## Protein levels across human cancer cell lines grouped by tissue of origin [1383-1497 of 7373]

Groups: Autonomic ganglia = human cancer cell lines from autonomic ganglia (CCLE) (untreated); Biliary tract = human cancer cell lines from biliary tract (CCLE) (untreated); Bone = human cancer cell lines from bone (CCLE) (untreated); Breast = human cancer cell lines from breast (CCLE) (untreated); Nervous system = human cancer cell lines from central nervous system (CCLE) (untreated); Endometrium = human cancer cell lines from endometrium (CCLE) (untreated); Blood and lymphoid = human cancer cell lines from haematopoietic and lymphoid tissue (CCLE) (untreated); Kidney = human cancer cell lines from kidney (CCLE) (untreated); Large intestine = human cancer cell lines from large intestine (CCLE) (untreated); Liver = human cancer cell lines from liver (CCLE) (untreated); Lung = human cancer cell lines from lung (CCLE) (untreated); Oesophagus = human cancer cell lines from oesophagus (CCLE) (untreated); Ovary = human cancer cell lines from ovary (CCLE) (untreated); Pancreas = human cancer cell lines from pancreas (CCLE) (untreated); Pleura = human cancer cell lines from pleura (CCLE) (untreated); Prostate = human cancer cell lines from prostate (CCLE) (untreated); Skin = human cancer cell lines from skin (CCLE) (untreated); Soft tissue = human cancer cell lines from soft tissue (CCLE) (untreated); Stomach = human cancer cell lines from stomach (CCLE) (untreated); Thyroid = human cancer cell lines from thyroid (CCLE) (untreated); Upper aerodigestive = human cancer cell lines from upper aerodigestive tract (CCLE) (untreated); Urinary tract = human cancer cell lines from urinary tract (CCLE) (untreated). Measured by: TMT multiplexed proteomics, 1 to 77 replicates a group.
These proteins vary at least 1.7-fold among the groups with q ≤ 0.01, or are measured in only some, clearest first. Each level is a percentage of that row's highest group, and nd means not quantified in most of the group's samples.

Symbol	Description	Autonomic ganglia	Biliary tract	Bone	Breast	Nervous system	Endometrium	Blood and lymphoid	Kidney	Large intestine	Liver	Lung	Oesophagus	Ovary	Pancreas	Pleura	Prostate	Skin	Soft tissue	Stomach	Thyroid	Upper aerodigestive	Urinary tract
CHAC2	Glutathione-specific gamma-glutamylcyclotransferase 2	40	17	50	38	30	33	100	30	40	34	46	37	38	31	48	43	39	42	30	23	33	32
PA2G4	Proliferation-associated protein 2G4	55	37	57	47	36	47	100	57	59	53	56	60	51	50	57	55	55	49	52	46	43	47
INAVA	Innate immunity activator protein	nd	nd	22	35	17	93	15	41	72	75	22	73	60	78	12	39	nd	54	100	18	89	48
ASAP1	Arf-GAP with SH3 domain, ANK repeat and PH domain-containing protein 1	28	23	31	23	24	14	31	28	20	19	23	18	24	26	100	18	31	21	21	51	18	24
FKBPL	FK506-binding protein-like	36	25	57	52	36	33	100	31	50	40	45	43	45	40	28	39	47	37	46	45	41	41
GTF3A	Transcription factor IIIA	38	nd	31	37	25	29	100	39	40	27	nd	nd	35	27	40	nd	nd	54	35	22	29	31
AKR1B15	Aldo-keto reductase family 1 member B15	nd	100	9	9	19	5	15	82	10	13	14	26	10	9	7	11	10	8	9	36	15	10
ZFYVE16	Zinc finger FYVE domain-containing protein 16	40	71	70	61	76	83	39	69	57	60	57	59	72	61	62	55	100	80	62	65	45	87
GGCT	Gamma-glutamylcyclotransferase	53	42	28	54	25	36	66	30	57	32	36	48	28	27	17	100	46	29	49	19	34	24
PHPT1	14 kDa phosphohistidine phosphatase	24	16	41	62	31	31	100	44	54	45	42	26	31	33	49	41	46	47	54	44	30	44
SRGAP1	SLIT-ROBO Rho GTPase-activating protein 1	33	76	28	41	51	42	22	90	32	42	39	37	41	47	100	31	49	33	34	72	42	38
CXCL8	Interleukin-8	2	2	nd	nd	3	3	2	nd	nd	nd	nd	nd	nd	nd	10	nd	nd	<1	nd	100	nd	nd
UBE2M	NEDD8-conjugating enzyme Ubc12	71	33	30	45	40	41	100	47	50	42	51	36	47	34	43	72	57	48	49	33	33	36
EPB41L1	Band 4.1-like protein 1	24	98	35	59	42	49	21	76	99	42	39	93	68	74	39	35	31	26	100	25	87	45
HLA-F	HLA class I histocompatibility antigen, alpha chain F	7	15	13	17	35	6	13	22	20	9	15	22	8	38	12	9	20	6	29	18	100	19
DCPS	m7GpppX diphosphatase	40	32	34	59	37	44	100	46	67	44	58	40	40	62	66	76	81	64	68	74	34	50
TRIP6	Thyroid receptor-interacting protein 6	41	68	100	53	88	56	26	90	49	44	30	75	54	58	76	11	58	94	66	56	60	41
PPP1R37	Protein phosphatase 1 regulatory subunit 37	nd	nd	45	70	76	68	31	100	53	45	49	53	46	54	57	45	64	48	51	66	47	50
ARID3B	AT-rich interactive domain-containing protein 3B	100	nd	29	25	19	29	72	19	31	45	31	42	31	38	18	19	30	47	34	13	40	35
APRT	Adenine phosphoribosyltransferase	38	33	39	70	37	41	100	57	68	41	53	37	47	43	43	67	49	54	54	35	29	39
DOCK9	Dedicator of cytokinesis protein 9	12	32	12	28	27	35	17	31	40	26	28	39	35	50	100	28	27	29	39	59	39	27
DHFR	Dihydrofolate reductase	32	20	40	39	30	39	100	33	50	35	37	33	31	37	17	47	38	49	32	29	24	41
TMX3	Protein disulfide-isomerase TMX3	42	41	60	31	64	40	31	44	21	30	47	34	38	37	35	47	48	68	36	100	31	60
THBS3	Thrombospondin-3	13	nd	9	nd	19	9	5	nd	nd	nd	nd	4	10	nd	21	nd	nd	100	5	nd	5	nd
PFDN2	Prefoldin subunit 2	62	32	52	43	40	38	100	48	47	36	47	36	37	36	32	49	50	38	45	43	35	48
HSPA12A	Heat shock 70 kDa protein 12A	43	81	14	33	51	45	21	100	46	45	30	30	35	26	53	16	54	24	28	18	30	20
BRD9	Bromodomain-containing protein 9	36	40	73	50	41	42	100	30	44	44	50	53	48	37	26	52	41	43	53	28	45	61
PNMA1	Paraneoplastic antigen Ma1	51	nd	100	45	92	56	21	nd	29	57	62	38	61	34	36	65	nd	90	39	66	35	53
SEPHS2	Selenide, water dikinase 2	61	45	42	74	39	44	100	40	58	55	47	45	45	55	30	47	57	38	72	28	32	35
GPBP1L1	Vasculin-like protein 1	52	27	44	46	31	49	100	53	62	42	48	55	36	47	33	62	42	45	60	14	50	46
DNAJA1	DnaJ homolog subfamily A member 1	67	25	35	42	35	34	100	35	43	39	42	41	37	41	43	40	43	39	40	28	42	37
GSDMD	Gasdermin-D	81	36	20	71	49	39	78	64	46	52	34	39	37	38	100	19	57	9	71	83	42	47
SLC2A1	Solute carrier family 2, facilitated glucose transporter member 1	12	11	15	29	49	29	13	100	27	22	22	42	23	26	14	14	19	19	36	30	64	27
PPP1R35	Protein phosphatase 1 regulatory subunit 35	56	23	54	40	40	27	100	37	44	39	44	44	29	38	27	32	51	43	42	31	31	43
ZBTB20	Zinc finger and BTB domain-containing protein 20	27	nd	38	25	84	41	16	92	37	39	44	17	40	43	29	66	36	30	nd	100	29	43
DHTKD1	2-oxoadipate dehydrogenase complex component E1	51	100	33	90	27	58	26	30	31	33	36	52	55	42	18	40	34	44	26	30	53	43
SHTN1	Shootin-1	48	70	56	73	52	100	20	88	75	68	58	60	42	54	35	99	48	30	58	30	37	44
WASF2	Actin-binding protein WASF2	42	30	43	56	43	39	100	63	56	41	40	48	49	52	33	40	44	41	51	36	52	40
SAMD1	Sterile alpha motif domain-containing protein 1	69	33	100	46	27	47	63	33	44	41	40	49	47	40	26	58	39	59	40	19	42	36
AIP	AH receptor-interacting protein	43	27	45	49	42	36	100	39	48	43	46	48	45	47	48	56	51	31	51	51	42	45
TENM3	Teneurin-3	100	10	15	18	79	30	12	65	14	12	20	24	30	14	40	12	20	21	13	26	25	44
EMP3	Epithelial membrane protein 3	nd	14	56	15	79	18	31	63	12	15	39	12	33	28	100	13	58	77	16	75	20	47
UCHL3	Ubiquitin carboxyl-terminal hydrolase isozyme L3	38	27	33	47	30	36	100	47	71	45	43	46	42	42	51	50	43	41	45	31	46	45
ANK3	Ankyrin-3	95	28	25	60	31	65	19	24	60	51	39	72	68	36	18	100	28	53	47	33	48	42
CDC42BPG	Serine/threonine-protein kinase MRCK gamma	nd	nd	43	65	nd	53	21	37	59	37	46	100	45	45	40	80	33	40	67	12	76	65
AHR	Aryl hydrocarbon receptor	42	58	16	41	57	27	22	54	40	68	38	69	28	41	67	30	48	32	85	100	53	41
CWC27	Spliceosome-associated protein CWC27 homolog	79	32	53	42	33	49	100	41	58	50	54	54	43	47	43	41	42	50	51	33	58	57
KLF16	Krueppel-like factor 16	55	38	65	39	24	42	100	41	52	47	46	38	41	51	36	34	44	43	45	24	37	47
HSPB6	Heat shock protein beta-6	5	nd	nd	nd	2	<1	<1	nd	nd	nd	nd	nd	nd	nd	100	nd	nd	2	nd	nd	<1	nd
ST3GAL6	Type 2 lactosamine alpha-2,3-sialyltransferase	nd	nd	nd	nd	nd	nd	nd	14	nd	62	nd	nd	nd	nd	29	nd	100	nd	nd	nd	nd	nd
PRDX1	Peroxiredoxin-1	37	26	40	48	31	42	100	59	43	42	50	46	48	32	31	49	30	33	40	23	31	34
ATP5IF1	ATPase inhibitor, mitochondrial	87	20	45	48	22	40	100	38	49	30	39	35	41	44	33	49	34	32	40	29	47	51
PAXX	Protein PAXX	39	37	25	71	37	50	100	64	69	46	47	41	56	45	34	90	46	38	64	40	39	63
NOL3	Nucleolar protein 3	100	36	24	33	29	30	12	59	23	21	37	24	19	36	19	51	24	23	30	21	26	18
ADAM15	Disintegrin and metalloproteinase domain-containing protein 15	30	100	22	39	35	35	16	22	26	23	28	37	30	33	27	75	24	21	38	20	38	22
ATF1	Cyclic AMP-dependent transcription factor ATF-1	43	23	48	37	28	41	100	41	54	48	53	59	46	56	40	82	39	39	59	19	36	51
RBM42	RNA-binding protein 42	59	37	54	49	37	56	100	44	55	51	52	55	58	56	28	52	45	51	62	27	64	46
PARVB	Beta-parvin	nd	23	27	24	57	24	17	59	30	27	28	18	39	23	nd	26	39	53	26	100	18	15
SLC23A2	Solute carrier family 23 member 2	23	65	57	47	87	48	33	34	29	57	50	57	44	57	58	54	100	75	50	54	56	66
PITPNM3	Membrane-associated phosphatidylinositol transfer protein 3	nd	nd	3	11	nd	nd	nd	nd	nd	nd	nd	nd	7	nd	100	nd	nd	nd	nd	8	14	nd
SCAF11	Protein SCAF11	54	53	56	46	35	60	100	48	52	54	53	67	59	57	37	62	37	46	53	26	66	58
ARHGEF1	Rho guanine nucleotide exchange factor 1	50	35	47	46	60	34	100	72	64	56	56	44	45	40	68	56	69	40	58	92	46	52
PQBP1	Polyglutamine-binding protein 1	67	24	47	43	31	44	100	38	53	56	49	56	58	53	29	53	51	41	48	20	51	52
CACYBP	Calcyclin-binding protein	84	37	55	47	35	45	100	60	49	38	49	41	41	43	33	44	63	42	47	47	31	42
APOL1	Apolipoprotein L1	nd	25	nd	8	17	15	5	100	nd	nd	10	16	10	21	nd	nd	nd	6	11	7	35	14
SCNM1	Sodium channel modifier 1	42	nd	28	27	16	24	100	21	27	27	31	35	22	28	15	31	30	27	32	13	24	23
ITPKB	Inositol-trisphosphate 3-kinase B	70	18	53	30	44	40	48	30	38	25	35	31	29	35	37	36	100	37	41	17	31	32
PPCDC	Phosphopantothenoylcysteine decarboxylase	53	46	43	53	35	33	100	54	57	50	49	39	37	47	34	81	55	48	58	30	26	43
CEP85	Centrosomal protein of 85 kDa	49	23	59	52	39	47	100	56	50	50	57	63	44	44	33	45	56	46	52	33	43	43
IMPDH1	Inosine-5'-monophosphate dehydrogenase 1	73	28	56	47	37	44	100	41	50	41	38	51	39	33	48	56	57	34	42	51	39	34
DDAH2	Putative hydrolase DDAH2	86	53	75	70	27	40	100	53	68	93	42	23	40	81	18	80	27	61	63	37	21	31
SGCB	Beta-sarcoglycan	18	nd	50	nd	100	nd	nd	nd	nd	nd	nd	16	nd	nd	nd	19	69	46	16	29	25	nd
CBFA2T3	Protein CBFA2T3	13	28	23	nd	12	15	100	nd	nd	20	nd	nd	17	17	11	nd	nd	22	18	12	nd	nd
POU3F3	POU domain, class 3, transcription factor 3	nd	nd	100	4	15	nd	4	14	4	nd	5	3	nd	4	3	5	nd	4	6	6	nd	nd
ZFP36L2	mRNA decay activator protein ZFP36L2	39	22	35	50	41	36	100	33	64	53	33	50	57	34	56	24	46	37	53	26	34	52
LAP3	Cytosol aminopeptidase	73	30	46	57	45	53	100	54	57	42	56	42	44	48	38	48	53	43	45	39	34	53
IRF8	Interferon regulatory factor 8	nd	26	14	nd	12	14	100	nd	nd	nd	nd	7	nd	14	17	nd	nd	11	26	16	nd	nd
NFIC	Nuclear factor 1 C-type	83	81	100	73	88	63	27	55	49	53	61	56	57	50	78	68	60	70	57	70	56	60
NXN	Nucleoredoxin	12	40	38	25	30	55	15	88	31	57	36	69	47	32	32	29	22	31	27	100	56	30
DOCK7	Dedicator of cytokinesis protein 7	48	56	47	53	91	55	36	63	56	53	54	47	66	57	80	59	83	66	75	100	66	55
HM13	Signal peptide peptidase	49	47	44	65	100	54	28	95	40	63	53	44	72	58	65	45	65	59	42	92	65	64
KIF1C	Kinesin-like protein KIF1C	36	70	39	53	53	53	27	57	60	59	44	55	44	39	100	36	47	50	54	87	49	47
CLDN7	Claudin-7	14	10	10	87	nd	78	12	16	100	9	25	56	16	42	6	nd	13	11	53	8	90	43
BET1	BET1 homolog	nd	20	18	19	31	18	12	28	19	21	23	19	21	23	15	20	22	19	21	100	19	nd
MAPKAPK2	MAP kinase-activated protein kinase 2	38	50	30	67	53	37	100	79	53	49	44	29	39	44	63	52	57	54	48	77	31	43
LSM7	U6 snRNA-associated Sm-like protein LSm7	66	34	57	43	39	55	100	46	62	46	54	53	55	52	33	66	48	44	50	31	48	49
ATP2A1	Sarcoplasmic/endoplasmic reticulum calcium ATPase 1	nd	nd	13	nd	nd	11	78	nd	16	nd	nd	nd	nd	nd	7	19	nd	100	nd	nd	nd	12
RILPL1	RILP-like protein 1	100	30	37	28	41	35	17	58	24	30	31	28	26	25	74	38	41	52	26	40	26	36
CNBP	CCHC-type zinc finger nucleic acid binding protein	47	28	34	39	28	33	100	38	43	38	43	42	42	42	31	38	46	35	37	32	38	38
CWC15	Spliceosome-associated protein CWC15 homolog	50	23	65	45	31	42	100	33	49	40	44	53	43	47	34	53	37	38	44	21	57	52
SFXN3	Sideroflexin-3	100	78	28	35	80	47	22	49	46	34	46	31	39	54	92	46	69	34	45	41	54	46
PCBP1	Poly(rC)-binding protein 1	55	32	61	53	41	48	100	56	57	53	54	52	55	48	56	56	58	64	56	34	35	51
PDXP	Chronophin	49	27	64	54	49	56	100	36	59	65	51	33	45	40	37	63	75	49	58	42	41	49
CLMN	Calmin	12	100	32	43	12	27	13	20	28	27	24	40	22	47	25	37	32	33	24	53	45	31
FZD6	Frizzled-6	20	28	39	46	65	46	18	54	30	28	39	72	43	49	41	60	39	31	38	47	100	51
USP54	Ubiquitin carboxyl-terminal hydrolase 54	44	65	43	36	34	48	19	38	42	33	33	38	40	39	24	100	41	31	48	16	35	35
SEPSECS	O-phosphoseryl-tRNA(Sec) selenium transferase	21	nd	15	22	16	14	31	19	19	15	20	17	17	18	100	18	16	21	23	11	14	14
TMEM9	Transmembrane protein 9	100	61	34	31	47	45	19	37	23	33	30	33	37	26	30	44	33	59	31	49	27	34
QPRT	Nicotinate-nucleotide pyrophosphorylase [carboxylating]	97	16	36	34	16	47	71	85	35	97	29	11	100	21	49	13	45	42	18	15	17	18
CBX3	Chromobox protein homolog 3	50	39	44	46	32	40	100	29	50	41	48	60	48	47	25	60	45	41	61	26	42	55
GATA6	Transcription factor GATA-6	77	nd	7	nd	6	16	7	19	34	31	14	23	13	33	57	13	13	14	100	53	17	nd
C15orf39	Uncharacterized protein C15orf39	47	42	50	54	23	31	100	25	51	52	39	52	42	56	22	45	50	28	44	46	42	36
MEAK7	MTOR-associated protein MEAK7	19	39	21	40	37	26	18	47	30	28	34	43	23	46	100	21	24	35	30	43	52	37
EXOC6B	Exocyst complex component 6B	31	47	42	53	69	43	29	55	42	44	44	46	40	48	90	46	53	57	52	100	55	45
STON2	Stonin-2	nd	23	23	27	34	32	20	17	21	27	24	64	47	23	12	20	21	15	25	11	100	38
PIK3R1	Phosphatidylinositol 3-kinase regulatory subunit alpha	44	nd	44	55	63	33	100	58	58	44	47	48	48	37	62	43	73	30	70	57	34	53
GDAP1	Ganglioside-induced differentiation-associated protein 1	47	100	36	26	40	15	18	17	25	26	36	32	31	36	50	63	44	44	29	33	43	30
ACSL4	Long-chain-fatty-acid--CoA ligase 4	38	50	17	19	56	32	44	58	34	76	40	31	42	35	78	17	50	22	54	100	42	38
SLC35B2	Adenosine 3'-phospho 5'-phosphosulfate transporter 1	75	80	38	74	99	52	31	86	54	60	72	51	62	77	66	71	81	73	69	100	76	77
SLPI	Antileukoproteinase	15	10	12	30	10	84	15	17	31	25	20	28	53	74	7	26	14	9	43	19	100	37
FMN1	Formin-1	31	37	25	35	28	26	23	27	39	24	28	30	28	35	30	nd	100	35	46	56	30	32
CAPN7	Calpain-7	36	nd	43	89	54	50	100	65	67	51	54	48	51	47	76	40	63	57	71	63	29	45
EIF4B	Eukaryotic translation initiation factor 4B	48	27	52	42	36	40	100	53	57	43	48	49	38	47	42	50	48	41	53	26	41	36
TRIM65	E3 ubiquitin-protein ligase TRIM65	100	41	34	30	24	25	57	38	31	24	35	28	28	26	39	32	31	30	30	28	18	30
SCARF2	Scavenger receptor class F member 2	nd	nd	35	14	67	25	11	24	12	26	19	9	44	17	52	40	42	100	13	83	18	20